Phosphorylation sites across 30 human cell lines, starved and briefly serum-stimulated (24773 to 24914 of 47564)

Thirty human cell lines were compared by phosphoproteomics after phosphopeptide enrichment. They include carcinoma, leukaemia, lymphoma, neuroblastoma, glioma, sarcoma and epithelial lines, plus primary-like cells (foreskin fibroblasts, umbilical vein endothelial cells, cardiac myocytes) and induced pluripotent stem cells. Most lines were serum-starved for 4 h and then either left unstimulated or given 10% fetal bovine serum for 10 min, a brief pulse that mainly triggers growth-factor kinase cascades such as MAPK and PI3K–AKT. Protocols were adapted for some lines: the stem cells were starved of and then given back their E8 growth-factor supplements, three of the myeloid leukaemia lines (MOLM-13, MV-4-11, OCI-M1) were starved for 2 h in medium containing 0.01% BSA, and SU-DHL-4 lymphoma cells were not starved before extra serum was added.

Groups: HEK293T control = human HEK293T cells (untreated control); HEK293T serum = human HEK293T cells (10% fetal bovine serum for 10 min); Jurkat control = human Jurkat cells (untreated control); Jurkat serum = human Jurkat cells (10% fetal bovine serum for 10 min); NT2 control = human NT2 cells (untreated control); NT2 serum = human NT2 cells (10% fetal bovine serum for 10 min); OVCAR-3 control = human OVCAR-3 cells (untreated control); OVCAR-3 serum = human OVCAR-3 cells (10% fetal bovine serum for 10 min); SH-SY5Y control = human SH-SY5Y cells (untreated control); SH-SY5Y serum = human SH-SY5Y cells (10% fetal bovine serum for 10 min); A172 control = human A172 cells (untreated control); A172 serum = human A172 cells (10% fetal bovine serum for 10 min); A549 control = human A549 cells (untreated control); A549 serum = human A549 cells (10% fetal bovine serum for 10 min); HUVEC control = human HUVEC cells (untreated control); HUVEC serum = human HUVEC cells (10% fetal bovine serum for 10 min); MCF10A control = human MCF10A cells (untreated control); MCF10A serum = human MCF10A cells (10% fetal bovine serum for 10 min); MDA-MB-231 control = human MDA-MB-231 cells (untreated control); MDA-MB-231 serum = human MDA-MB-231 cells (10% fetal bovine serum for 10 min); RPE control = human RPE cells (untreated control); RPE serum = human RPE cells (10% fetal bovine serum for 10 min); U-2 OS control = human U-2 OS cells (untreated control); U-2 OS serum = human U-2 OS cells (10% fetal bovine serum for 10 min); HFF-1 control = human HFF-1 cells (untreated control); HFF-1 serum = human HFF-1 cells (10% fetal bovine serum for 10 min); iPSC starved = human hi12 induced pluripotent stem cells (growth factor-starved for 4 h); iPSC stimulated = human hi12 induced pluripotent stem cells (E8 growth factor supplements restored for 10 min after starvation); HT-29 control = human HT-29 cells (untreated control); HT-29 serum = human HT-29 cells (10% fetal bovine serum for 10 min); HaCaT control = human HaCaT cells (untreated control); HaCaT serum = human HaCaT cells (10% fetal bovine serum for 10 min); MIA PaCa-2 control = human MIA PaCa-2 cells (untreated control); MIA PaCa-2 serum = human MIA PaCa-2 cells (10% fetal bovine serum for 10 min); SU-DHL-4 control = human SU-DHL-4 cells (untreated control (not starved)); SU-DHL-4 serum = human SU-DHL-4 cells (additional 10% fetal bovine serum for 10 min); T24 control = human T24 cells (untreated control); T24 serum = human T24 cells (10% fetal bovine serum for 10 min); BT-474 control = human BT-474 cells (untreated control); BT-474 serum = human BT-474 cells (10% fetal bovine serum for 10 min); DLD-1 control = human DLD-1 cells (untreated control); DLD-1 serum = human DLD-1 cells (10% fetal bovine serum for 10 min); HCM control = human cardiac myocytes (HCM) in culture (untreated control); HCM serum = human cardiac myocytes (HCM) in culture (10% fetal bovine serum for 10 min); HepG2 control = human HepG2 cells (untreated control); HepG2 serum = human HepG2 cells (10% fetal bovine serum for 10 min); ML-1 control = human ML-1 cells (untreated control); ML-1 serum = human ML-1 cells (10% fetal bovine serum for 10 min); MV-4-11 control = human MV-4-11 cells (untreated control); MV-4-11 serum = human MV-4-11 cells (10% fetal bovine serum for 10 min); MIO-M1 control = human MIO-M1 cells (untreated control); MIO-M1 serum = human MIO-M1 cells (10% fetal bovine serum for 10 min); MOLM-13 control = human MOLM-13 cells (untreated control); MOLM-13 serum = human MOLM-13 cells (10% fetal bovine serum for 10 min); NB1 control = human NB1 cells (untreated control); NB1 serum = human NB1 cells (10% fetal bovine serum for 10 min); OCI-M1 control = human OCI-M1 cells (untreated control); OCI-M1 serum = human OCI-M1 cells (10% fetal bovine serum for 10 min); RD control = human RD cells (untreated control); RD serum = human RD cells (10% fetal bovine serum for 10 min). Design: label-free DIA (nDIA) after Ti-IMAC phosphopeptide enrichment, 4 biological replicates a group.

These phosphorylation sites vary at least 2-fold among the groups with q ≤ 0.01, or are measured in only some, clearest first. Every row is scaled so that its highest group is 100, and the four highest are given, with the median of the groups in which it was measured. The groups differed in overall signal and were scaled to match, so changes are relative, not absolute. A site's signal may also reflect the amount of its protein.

| Gene | Site | Accession | Protein name | Levels |
| --- | --- | --- | --- | --- |
| WAPL | S904 | Q7Z5K2 | Wings apart-like protein homolog | OVCAR-3 control (100), T24 serum (99), BT-474 control (80), T24 control (68), median of 34 (21) |
| PSMA8 | S209 | Q8TAA3 | Proteasome subunit alpha-type 8 | HepG2 control (100), HT-29 serum (90), HepG2 serum (89), HT-29 control (72), median of 58 (30) |
| IRS2 | Y184 | Q9Y4H2 | Insulin receptor substrate 2 | MCF10A serum (100), iPSC stimulated (35), iPSC starved (30), HT-29 serum (15), median of 6 (15) |
| PALS1 | S14 | Q8N3R9 | Protein PALS1 | OVCAR-3 serum (100), HUVEC serum (86), U-2 OS serum (67), U-2 OS control (62), median of 34 (26) |
| FGD6 | S177 | Q6ZV73 | FYVE, RhoGEF and PH domain-containing protein 6 | MDA-MB-231 serum (100), MDA-MB-231 control (69), HT-29 serum (25), HT-29 control (19), median of 8 (4) |
| ZC3H12C | S651 | Q9C0D7 | Probable ribonuclease ZC3H12C | MCF10A serum (100), MCF10A control (97), MDA-MB-231 control (22), MDA-MB-231 serum (18), median of 14 (11) |
| TIMM21 | S151 | Q9BVV7 | Mitochondrial import inner membrane translocase subunit Tim21 | SU-DHL-4 control (100), SU-DHL-4 serum (51), OCI-M1 serum (12), OCI-M1 control (11), median of 12 (4) |
| ZMAT4 | S136 | Q9H898 | Zinc finger matrin-type protein 4 | iPSC starved (100), iPSC stimulated (97), NT2 control (25), NT2 serum (18), median of 6 (18) |
| LRSAM1 | S290 | Q6UWE0 | E3 ubiquitin-protein ligase LRSAM1 | HCM serum (100), MIO-M1 serum (51), HUVEC serum (33), A172 serum (24), median of 32 (9) |
| FOXK2 | Y263 | Q01167 | Forkhead box protein K2 | MIA PaCa-2 control (100), HEK293T control (59), A549 serum (51), OVCAR-3 control (39), median of 28 (17) |
| ELOVL5 | S285 | Q9NYP7 | Very long chain fatty acid elongase 5 | Jurkat control (100), Jurkat serum (81), RD control (59), OCI-M1 control (57), median of 30 (19) |
| ZNF106 | S1370 | Q9H2Y7 | Zinc finger protein 106 | NT2 serum (100), NT2 control (100), iPSC starved (98), iPSC stimulated (90), median of 60 (40) |
| MYO18A | S916 | Q92614 | Unconventional myosin-XVIIIa | SU-DHL-4 control (100), SU-DHL-4 serum (67), MIA PaCa-2 control (26), NT2 control (21), median of 8 (14) |
| ECT2 | S889 | Q9H8V3 | Protein ECT2 | HT-29 serum (100), iPSC stimulated (100), HaCaT control (95), A549 serum (92), median of 32 (45) |
| SRRM2 | S424 | Q9UQ35 | Serine/arginine repetitive matrix protein 2 | iPSC starved (100), iPSC stimulated (98), NT2 control (97), NT2 serum (83), median of 60 (33) |
| SRCAP | T2852 | Q6ZRS2 | Helicase SRCAP | OCI-M1 serum (100), MV-4-11 serum (87), OCI-M1 control (79), iPSC starved (61), median of 24 (21) |
| MECP2 | S423 | P51608 | Methyl-CpG-binding protein 2 | T24 serum (100), HT-29 serum (97), T24 control (94), HT-29 control (77), median of 12 (38) |
| NUP107 | T64 | P57740 | Nuclear pore complex protein Nup107 | HCM serum (100), DLD-1 serum (57), OVCAR-3 serum (47), ML-1 serum (47), median of 36 (13) |
| DEF6 | S566 | Q9H4E7 | Differentially expressed in FDCP 6 homolog | OCI-M1 control (100), Jurkat control (88), Jurkat serum (76), MOLM-13 control (65), median of 12 (41) |
| CFL1 | Y89 | P23528 | Cofilin-1 | OVCAR-3 serum (100), MV-4-11 control (71), OVCAR-3 control (38), MV-4-11 serum (35), median of 16 (12) |
| PHF23 | S74 | Q9BUL5 | PHD finger protein 23 | MV-4-11 serum (100), U-2 OS serum (90), Jurkat serum (81), Jurkat control (77), median of 34 (20) |
| TRIO | S2402 | O75962 | Triple functional domain protein | HFF-1 control (100), NB1 control (86), NB1 serum (61), SH-SY5Y control (43), median of 28 (18) |
| JCAD | S915 | Q9P266 | Junctional cadherin 5-associated protein | HFF-1 serum (100), MIO-M1 serum (15), HFF-1 control (14), A172 control (13), median of 10 (7) |
| LRPPRC | S1029 | P42704 | Leucine-rich PPR motif-containing protein, mitochondrial | MIA PaCa-2 serum (100), HepG2 serum (95), MIA PaCa-2 control (93), HepG2 control (78), median of 22 (14) |
| MYH9 | T1416 | P35579 | Myosin-9 | HUVEC serum (100), HUVEC control (94), RPE control (8), U-2 OS control (4), median of 10 (4) |
| PSD | S230 | A5PKW4 | PH and SEC7 domain-containing protein 1 | ML-1 serum (100), MIO-M1 serum (58), ML-1 control (6), MIO-M1 control (<1) |
| LRRC59 | S305 | Q96AG4 | Leucine-rich repeat-containing protein 59 | OCI-M1 serum (100), OCI-M1 control (83), MOLM-13 control (5), MOLM-13 serum (4), median of 6 (4) |
| SCAF11 | S776 | Q99590 | Protein SCAF11 | SU-DHL-4 control (100), SU-DHL-4 serum (86), HaCaT control (57), HaCaT serum (54), median of 60 (29) |
| JCAD | T776 | Q9P266 | Junctional cadherin 5-associated protein | HFF-1 control (100), HUVEC serum (43), HUVEC control (42), HFF-1 serum (8), median of 10 (5) |
| PPP1R10 | S591 | Q96QC0 | Serine/threonine-protein phosphatase 1 regulatory subunit 10 | iPSC stimulated (100), MCF10A serum (82), iPSC starved (77), RPE control (73), median of 60 (39) |
| CWC22 | S786 | Q9HCG8 | Pre-mRNA-splicing factor CWC22 homolog | NT2 control (100), NT2 serum (79), SU-DHL-4 control (68), SU-DHL-4 serum (53), median of 34 (18) |
| NAV3 | S1221 | Q8IVL0 | Neuron navigator 3 | MV-4-11 serum (100), MV-4-11 control (89), MDA-MB-231 control (50), MDA-MB-231 serum (47), median of 18 (20) |
| KANK1 | S144 | Q14678 | KN motif and ankyrin repeat domain-containing protein 1 | A549 serum (100), T24 control (72), T24 serum (54), A549 control (45), median of 32 (15) |
| SCML1 | S150 | Q9UN30 | Sex comb on midleg-like protein 1 | HEK293T control (100), HEK293T serum (70), HepG2 control (51), HepG2 serum (34), median of 6 (34) |
| SRRM2 | S1069 | Q9UQ35 | Serine/arginine repetitive matrix protein 2 | Jurkat serum (100), Jurkat control (98), MIA PaCa-2 control (58), MCF10A control (51), median of 32 (20) |
| CELSR1 | S2761 | Q9NYQ6 | Cadherin EGF LAG seven-pass G-type receptor 1 | RPE control (100), A549 control (74), A549 serum (51), RPE serum (42), median of 20 (23) |
| PBRM1 | S303 | Q86U86 | Protein polybromo-1 | MIO-M1 serum (100), HCM serum (86), T24 serum (84), BT-474 serum (77), median of 34 (21) |
| TTC33 | S197 | Q6PID6 | Tetratricopeptide repeat protein 33 | HepG2 serum (100), HepG2 control (94), Jurkat control (90), HEK293T control (84), median of 60 (45) |
| RPS10 | S146 | P46783 | Small ribosomal subunit protein eS10 | HUVEC control (100), HepG2 control (87), HepG2 serum (83), HUVEC serum (79), median of 60 (43) |
| ZCCHC3 | Y201 | Q9NUD5 | Zinc finger CCHC domain-containing protein 3 | NB1 control (100), NB1 serum (94), HepG2 control (26), HepG2 serum (23), median of 12 (5) |
| PLD1 | S499 | Q13393 | Phospholipase D1 | HepG2 control (100), HepG2 serum (87), HUVEC control (31), HUVEC serum (28), median of 16 (5) |
| RAPH1 | S827 | Q70E73 | Ras-associated and pleckstrin homology domains-containing protein 1 | RD serum (100), RD control (56), MIO-M1 serum (45), ML-1 control (36), median of 26 (10) |
| ARID1A | S696 | O14497 | AT-rich interactive domain-containing protein 1A | NT2 control (100), MV-4-11 serum (78), MV-4-11 control (75), SH-SY5Y control (71), median of 58 (34) |
| ARHGEF16 | S191 | Q5VV41 | Rho guanine nucleotide exchange factor 16 | OVCAR-3 control (100), OVCAR-3 serum (90), HT-29 control (83), BT-474 control (81), median of 32 (22) |
| PEA15 | T100 | Q15121 | Astrocytic phosphoprotein PEA-15 | MIO-M1 control (100), A172 control (77), A172 serum (75), MIO-M1 serum (44), median of 10 (14) |
| ATXN2 | S728 | Q99700 | Ataxin-2 | HFF-1 control (100), HUVEC control (80), RPE control (74), HUVEC serum (66), median of 60 (27) |
| CASKIN1 | S826 | Q8WXD9 | Caskin-1 | NB1 serum (100), NB1 control (79), HEK293T serum (5), RD serum (3), median of 14 (1) |
| FHOD1 | S510 | Q9Y613 | FH1/FH2 domain-containing protein 1 | HT-29 control (100), HEK293T control (21), T24 control (20), OVCAR-3 control (17), median of 10 (11) |
| MAP1A | S2090 | P78559 | Microtubule-associated protein 1A | HFF-1 control (100), ML-1 control (87), MIO-M1 control (34), A172 control (34), median of 22 (11) |
| PLCG2 | Y680 | P16885 | 1-phosphatidylinositol 4,5-bisphosphate phosphodiesterase gamma-2 | SU-DHL-4 control (100), SU-DHL-4 serum (90), MCF10A control (<1), MCF10A serum (<1) |
| ATF7 | T53 | P17544 | Cyclic AMP-dependent transcription factor ATF-7 | RPE serum (100), MV-4-11 serum (78), Jurkat control (75), MV-4-11 control (70), median of 60 (34) |
| ADD3 | T481 | Q9UEY8 | Gamma-adducin | DLD-1 control (100), HT-29 control (88), RD serum (83), RD control (77), median of 36 (38) |
| SPIN3 | S195 | Q5JUX0 | Spindlin-3 | NB1 serum (100), NB1 control (87), U-2 OS serum (68), U-2 OS control (53), median of 22 (16) |
| TOR4A | S81 | Q9NXH8 | Torsin-4A | OCI-M1 serum (100), OCI-M1 control (85), HaCaT control (69), MDA-MB-231 control (60), median of 18 (25) |
| RPL30 | S16 | P62888 | Large ribosomal subunit protein eL30 | MIA PaCa-2 serum (100), MIA PaCa-2 control (94), HepG2 serum (90), OVCAR-3 control (81), median of 24 (29) |
| TMEM201 | S480 | Q5SNT2 | Transmembrane protein 201 | OVCAR-3 serum (100), OVCAR-3 control (96), OCI-M1 control (39), OCI-M1 serum (38), median of 32 (10) |
| SLU7 | S215 | O95391 | Pre-mRNA-splicing factor SLU7 | HaCaT control (100), HaCaT serum (91), SU-DHL-4 control (76), SU-DHL-4 serum (74), median of 60 (21) |
| MAST3 | S39 | O60307 | Microtubule-associated serine/threonine-protein kinase 3 | MV-4-11 control (100), MV-4-11 serum (87), HCM control (60), HCM serum (37), median of 14 (8) |
| UBR5 | S1308 | O95071 | E3 ubiquitin-protein ligase UBR5 | MOLM-13 serum (100), MOLM-13 control (94), U-2 OS control (64), OCI-M1 serum (56), median of 32 (17) |
| ROCK2 | T1078 | O75116 | Rho-associated protein kinase 2 | HT-29 control (100), HT-29 serum (96), HCM control (92), HCM serum (72), median of 22 (33) |
| THOC2 | S1393 | Q8NI27 | THO complex subunit 2 | OCI-M1 control (100), OCI-M1 serum (99), A549 serum (98), MV-4-11 serum (94), median of 60 (45) |
| ZNF48 | S409 | Q96MX3 | Zinc finger protein 48 | iPSC starved (100), iPSC stimulated (95), NB1 control (53), SH-SY5Y control (53), median of 16 (39) |
| NEFH | S763 | P12036 | Neurofilament heavy polypeptide | NB1 control (100), NB1 serum (96), SH-SY5Y control (6), SH-SY5Y serum (5), median of 8 (3) |
| TBC1D22A | S132 | Q8WUA7 | TBC1 domain family member 22A | HUVEC control (100), HUVEC serum (100), HFF-1 control (76), HCM serum (63), median of 60 (36) |
| ELF4 | T643 | Q99607 | ETS-related transcription factor Elf-4 | MV-4-11 serum (100), T24 control (60), MIO-M1 control (53), T24 serum (46), median of 16 (20) |
| TRPS1 | S115 | Q9UHF7 | Zinc finger transcription factor Trps1 | BT-474 serum (100), BT-474 control (92), OVCAR-3 control (45), OVCAR-3 serum (38), median of 14 (28) |
| CEP131 | S381 | Q9UPN4 | Centrosomal protein of 131 kDa | T24 control (100), SH-SY5Y serum (95), SH-SY5Y control (93), A549 serum (85), median of 60 (53) |
| SMARCA2 | S666 | P51531 | SWI/SNF-related matrix-associated actin-dependent regulator of chromatin subfamily A member 2 | MOLM-13 serum (100), MOLM-13 control (63), U-2 OS serum (23), U-2 OS control (18), median of 14 (4) |
| ABCE1 | S328 | P61221 | ATP-binding cassette sub-family E member 1 | Jurkat control (100), SU-DHL-4 serum (92), SU-DHL-4 control (85), Jurkat serum (68), median of 26 (15) |
| PDHX | S162 | O00330 | Pyruvate dehydrogenase protein X component, mitochondrial | HepG2 serum (100), HepG2 control (97), OCI-M1 serum (30), MIA PaCa-2 serum (29), median of 60 (6) |
| NAB2 | T8 | Q15742 | NGFI-A-binding protein 2 | ML-1 control (100), MOLM-13 serum (24), MOLM-13 control (20), HaCaT serum (17), median of 26 (6) |
| CPNE7 | T632 | Q9UBL6 | Copine-7 | RPE serum (100), MIA PaCa-2 serum (44), T24 serum (32), MIA PaCa-2 control (30), median of 14 (18) |
| DLG5 | S814 | Q8TDM6 | Disks large homolog 5 | RPE control (100), HFF-1 control (26), RPE serum (24), HaCaT control (21), median of 14 (10) |
| MAP1B | T2051 | P46821 | Microtubule-associated protein 1B | NB1 control (100), NB1 serum (79), MIO-M1 control (65), MIO-M1 serum (47), median of 24 (25) |
| MAP2 | S1534 | P11137 | Microtubule-associated protein 2 | SU-DHL-4 control (100), SU-DHL-4 serum (90), SH-SY5Y control (65), SH-SY5Y serum (16), median of 14 (3) |
| SH3PXD2A | S642 | Q5TCZ1 | SH3 and PX domain-containing protein 2A | HFF-1 control (100), SH-SY5Y control (63), MCF10A control (60), HFF-1 serum (48), median of 16 (33) |
| MIA3 | S1678 | Q5JRA6 | Transport and Golgi organization protein 1 homolog | MCF10A control (100), ML-1 serum (81), HepG2 serum (79), MCF10A serum (73), median of 60 (36) |
| UBR5 | S169 | O95071 | E3 ubiquitin-protein ligase UBR5 | SU-DHL-4 control (100), iPSC starved (86), SU-DHL-4 serum (56), iPSC stimulated (49), median of 26 (15) |
| AKAP13 | S2703 | Q12802 | A-kinase anchor protein 13 | HFF-1 serum (100), HCM serum (100), OVCAR-3 serum (62), MCF10A serum (36), median of 18 (13) |
| PCF11 | S705 | O94913 | Pre-mRNA cleavage complex 2 protein Pcf11 | SU-DHL-4 control (100), SU-DHL-4 serum (86), DLD-1 serum (77), HT-29 control (76), median of 60 (36) |
| STX10 | S108 | O60499 | Syntaxin-10 | NB1 control (100), MOLM-13 serum (58), MOLM-13 control (57), NB1 serum (57), median of 24 (19) |
| EVPL | S2025 | Q92817 | Envoplakin | HaCaT control (100), HaCaT serum (65), OVCAR-3 control (26), HT-29 control (17), median of 10 (14) |
| SGK1 | S397 | O00141 | Serine/threonine-protein kinase Sgk1 | HUVEC serum (100), HUVEC control (90), MIA PaCa-2 control (35), MIA PaCa-2 serum (29), median of 14 (5) |
| PHF1 | S522 | O43189 | PHD finger protein 1 | OCI-M1 serum (100), OCI-M1 control (92), HFF-1 serum (49), U-2 OS serum (44), median of 42 (20) |
| STK11 | S31 | Q15831 | Serine/threonine-protein kinase STK11 | HFF-1 serum (100), HFF-1 control (97), MIA PaCa-2 serum (85), A172 serum (81), median of 58 (36) |
| CCDC6 | S52 | Q16204 | Coiled-coil domain-containing protein 6 | HaCaT serum (100), HaCaT control (91), DLD-1 serum (84), iPSC stimulated (80), median of 60 (43) |
| UVRAG | S689 | Q9P2Y5 | UV radiation resistance-associated gene protein | OVCAR-3 control (100), HUVEC serum (74), HCM control (52), OVCAR-3 serum (46), median of 42 (16) |
| AHNAK | S5418 | Q09666 | Neuroblast differentiation-associated protein AHNAK | HFF-1 control (100), HaCaT control (76), HUVEC control (23), RPE control (20), median of 18 (6) |
| CTPS2 | S568 | Q9NRF8 | CTP synthase 2 | A172 serum (100), SU-DHL-4 serum (98), A172 control (51), NT2 serum (46), median of 22 (11) |
| CTNNA2 | T41 | P26232 | Catenin alpha-2 | OVCAR-3 control (100), RPE control (62), OVCAR-3 serum (58), A172 serum (51), median of 14 (35) |
| ACTB | T203 | P60709 | Actin, cytoplasmic 1 | HFF-1 serum (100), HFF-1 control (94), HCM control (52), HCM serum (46), median of 58 (18) |
| KMT2A | S742 | Q03164 | Histone-lysine N-methyltransferase 2A | MV-4-11 control (100), MV-4-11 serum (71), NT2 control (41), MOLM-13 control (37), median of 14 (20) |
| SPEG | T2311 | Q15772 | Striated muscle preferentially expressed protein kinase | HFF-1 control (100), HFF-1 serum (85), MIA PaCa-2 control (40), HEK293T serum (39), median of 10 (24) |
| SEPTIN11 | S19 | Q9NVA2 | Septin-11 | HFF-1 control (100), HFF-1 serum (88), RPE control (34), HCM control (28), median of 16 (18) |
| CARD9 | S450 | Q9H257 | Caspase recruitment domain-containing protein 9 | MV-4-11 serum (100), MV-4-11 control (87), OCI-M1 serum (55), OCI-M1 control (44), median of 6 (44) |
| MTHFD1 | Y816 | P11586 | C-1-tetrahydrofolate synthase, cytoplasmic | BT-474 serum (100), BT-474 control (49), HepG2 serum (13), HepG2 control (12), median of 16 (5) |
| PROX1 | S539 | Q92786 | Prospero homeobox protein 1 | HepG2 serum (100), HepG2 control (74), SH-SY5Y control (32), SH-SY5Y serum (24), median of 8 (2) |
| WAPL | S221 | Q7Z5K2 | Wings apart-like protein homolog | HepG2 serum (100), HT-29 control (95), HepG2 control (95), HT-29 serum (91), median of 60 (37) |
| FAM13A | S858 | O94988 | Protein FAM13A | ML-1 control (100), HFF-1 control (75), BT-474 serum (57), HFF-1 serum (9), median of 6 (9) |
| KIZ | S283 | Q2M2Z5 | Centrosomal protein kizuna | HEK293T control (100), HEK293T serum (69), SH-SY5Y serum (49), SH-SY5Y control (32), median of 22 (22) |
| PLEKHM1 | T434 | Q9Y4G2 | Pleckstrin homology domain-containing family M member 1 | Jurkat control (100), RD serum (95), RD control (<1), Jurkat serum (<1) |
| SH2B1 | S125 | Q9NRF2 | SH2B adapter protein 1 | T24 control (100), SH-SY5Y control (71), RD control (64), RD serum (41), median of 12 (14) |
| DOT1L | Y738 | Q8TEK3 | Histone-lysine N-methyltransferase, H3 lysine-79 specific | MOLM-13 control (100), MV-4-11 serum (89), SH-SY5Y serum (87), SH-SY5Y control (75), median of 20 (35) |
| PTPN21 | S602 | Q16825 | Tyrosine-protein phosphatase non-receptor type 21 | HFF-1 control (100), U-2 OS control (86), HFF-1 serum (79), RPE control (74), median of 22 (31) |
| HERPUD2 | T90 | Q9BSE4 | Homocysteine-responsive endoplasmic reticulum-resident ubiquitin-like domain member 2 protein | Jurkat serum (100), MIO-M1 serum (90), BT-474 control (70), MV-4-11 serum (69), median of 20 (28) |
| MIS18BP1 | S93 | Q6P0N0 | Mis18-binding protein 1 | iPSC stimulated (100), iPSC starved (90), T24 control (63), MDA-MB-231 serum (62), median of 30 (21) |
| VPS50 | S19 | Q96JG6 | Syndetin | HCM control (100), HCM serum (39), NT2 serum (29), BT-474 control (24), median of 10 (9) |
| ANXA2 | S215 | P07355 | Annexin A2 | HFF-1 control (100), HFF-1 serum (77), MCF10A control (70), RPE control (69), median of 30 (42) |
| CRYBG3 | S629 | Q68DQ2 | Very large A-kinase anchor protein | NB1 serum (100), NB1 control (94), OVCAR-3 serum (40), MDA-MB-231 serum (31), median of 12 (19) |
| PLIN3 | S76 | O60664 | Perilipin-3 | HFF-1 serum (100), HCM control (86), HCM serum (66), HFF-1 control (59), median of 24 (11) |
| RICTOR | S21 | Q6R327 | Rapamycin-insensitive companion of mTOR | iPSC stimulated (100), MCF10A control (98), MCF10A serum (96), iPSC starved (95), median of 60 (49) |
| USP10 | S370 | Q14694 | Ubiquitin carboxyl-terminal hydrolase 10 | T24 control (100), T24 serum (80), iPSC stimulated (72), OVCAR-3 control (70), median of 60 (35) |
| MAPK14 | S2 | Q16539 | Mitogen-activated protein kinase 14 | MCF10A control (100), MIO-M1 serum (97), SU-DHL-4 control (92), MCF10A serum (91), median of 60 (51) |
| ITPR3 | S940 | Q14573 | Inositol 1,4,5-trisphosphate-gated calcium channel ITPR3 | HUVEC serum (100), HFF-1 serum (87), HT-29 serum (77), HCM serum (75), median of 32 (22) |
| HIRIP3 | S196 | Q9BW71 | HIRA-interacting protein 3 | Jurkat control (100), SU-DHL-4 serum (13), HaCaT control (12), SU-DHL-4 control (9), median of 16 (3) |
| IPO7 | S1020 | O95373 | Importin-7 | MDA-MB-231 serum (100), MIO-M1 serum (79), MCF10A control (37), RPE serum (36), median of 14 (13) |
| ECT2 | S367 | Q9H8V3 | Protein ECT2 | DLD-1 control (100), BT-474 serum (95), BT-474 control (89), DLD-1 serum (80), median of 52 (26) |
| MAST2 | S1475 | Q6P0Q8 | Microtubule-associated serine/threonine-protein kinase 2 | HCM serum (100), HCM control (78), HFF-1 control (32), HFF-1 serum (20), median of 8 (10) |
| KAT8 | S42 | Q9H7Z6 | Histone acetyltransferase KAT8 | HepG2 control (100), HepG2 serum (92), SU-DHL-4 control (74), A549 control (68), median of 60 (33) |
| KHDRBS1 | T84 | Q07666 | KH domain-containing, RNA-binding, signal transduction-associated protein 1 | RPE serum (100), HFF-1 serum (37), MIO-M1 serum (36), ML-1 serum (21), median of 12 (8) |
| DCBLD2 | S720 | Q96PD2 | Discoidin, CUB and LCCL domain-containing protein 2 | HCM serum (100), RPE serum (25), A172 serum (25), T24 control (22), median of 18 (7) |
| PRRC2A | S146 | P48634 | Protein PRRC2A | U-2 OS control (100), HCM control (84), U-2 OS serum (63), HCM serum (48), median of 14 (5) |
| TBC1D9B | S435 | Q66K14 | TBC1 domain family member 9B | HUVEC control (100), HFF-1 control (88), HUVEC serum (88), A172 control (73), median of 60 (29) |
| GSTCD | S233 | Q8NEC7 | Glutathione S-transferase C-terminal domain-containing protein | T24 control (100), HaCaT serum (88), T24 serum (39), Jurkat control (31), median of 10 (9) |
| TFEB | S151 | P19484 | Transcription factor EB | SU-DHL-4 control (100), SU-DHL-4 serum (56), MV-4-11 serum (23), MV-4-11 control (21), median of 16 (3) |
| VIPAS39 | S124 | Q9H9C1 | Spermatogenesis-defective protein 39 homolog | BT-474 control (100), OVCAR-3 control (90), HUVEC control (87), HFF-1 control (77), median of 30 (35) |
| TBC1D30 | S117 | Q9Y2I9 | TBC1 domain family member 30 | BT-474 serum (100), BT-474 control (99), HT-29 control (13), OVCAR-3 control (12), median of 12 (8) |
| MTFR1L | S238 | Q9H019 | Mitochondrial fission regulator 1-like | HFF-1 control (100), HFF-1 serum (98), HUVEC serum (84), HUVEC control (84), median of 60 (41) |
| GATA1 | S116 | P15976 | Erythroid transcription factor | OCI-M1 control (100), OCI-M1 serum (91), MOLM-13 serum (<1), MOLM-13 control (<1) |
| ATAD2 | S1283 | Q6PL18 | ATPase family AAA domain-containing protein 2 | MOLM-13 serum (100), MOLM-13 control (74), Jurkat control (69), Jurkat serum (66), median of 18 (31) |
| DHODH | S214 | Q02127 | Dihydroorotate dehydrogenase (quinone), mitochondrial | HepG2 serum (100), MIA PaCa-2 control (100), MIA PaCa-2 serum (86), HepG2 control (62), median of 16 (20) |
| MCAM | S628 | P43121 | Cell surface glycoprotein MUC18 | HUVEC control (100), HUVEC serum (57), U-2 OS control (20), U-2 OS serum (17), median of 14 (4) |
| ASTN2 | T363 | O75129 | Astrotactin-2 | NB1 control (100), NB1 serum (50), SH-SY5Y serum (43), SH-SY5Y control (41), median of 10 (9) |
| INCENP | S230 | Q9NQS7 | Inner centromere protein | iPSC starved (100), iPSC stimulated (86), BT-474 serum (82), BT-474 control (73), median of 26 (22) |
| FOXJ3 | Y181 | Q9UPW0 | Forkhead box protein J3 | MV-4-11 serum (100), MV-4-11 control (79), DLD-1 control (56), RD control (47), median of 8 (40) |
| NUSAP1 | T231 | Q9BXS6 | Nucleolar and spindle-associated protein 1 | MV-4-11 control (100), HEK293T control (96), HaCaT control (78), T24 control (76), median of 30 (20) |
| VARS1 | S527 | P26640 | Valine--tRNA ligase | MIA PaCa-2 control (100), HepG2 serum (88), MIA PaCa-2 serum (82), HepG2 control (75), median of 52 (20) |
| GIT2 | S586 | Q14161 | ARF GTPase-activating protein GIT2 | MOLM-13 serum (100), MV-4-11 serum (94), MDA-MB-231 serum (86), MOLM-13 control (69), median of 14 (32) |
| AHCTF1 | S1278 | Q8WYP5 | Protein ELYS | ML-1 serum (100), HCM serum (93), MIA PaCa-2 serum (80), RD control (75), median of 28 (18) |
| RRBP1 | S159 | Q9P2E9 | Ribosome-binding protein 1 | HFF-1 control (100), HCM control (99), HUVEC control (63), HCM serum (59), median of 18 (26) |
| SNX33 | Y85 | Q8WV41 | Sorting nexin-33 | RPE serum (100), MCF10A control (53), MCF10A serum (42), HaCaT serum (25), median of 20 (7) |
| LMNB1 | S52 | P20700 | Lamin-B1 | MOLM-13 serum (100), MOLM-13 control (84), SU-DHL-4 control (79), SU-DHL-4 serum (39), median of 26 (9) |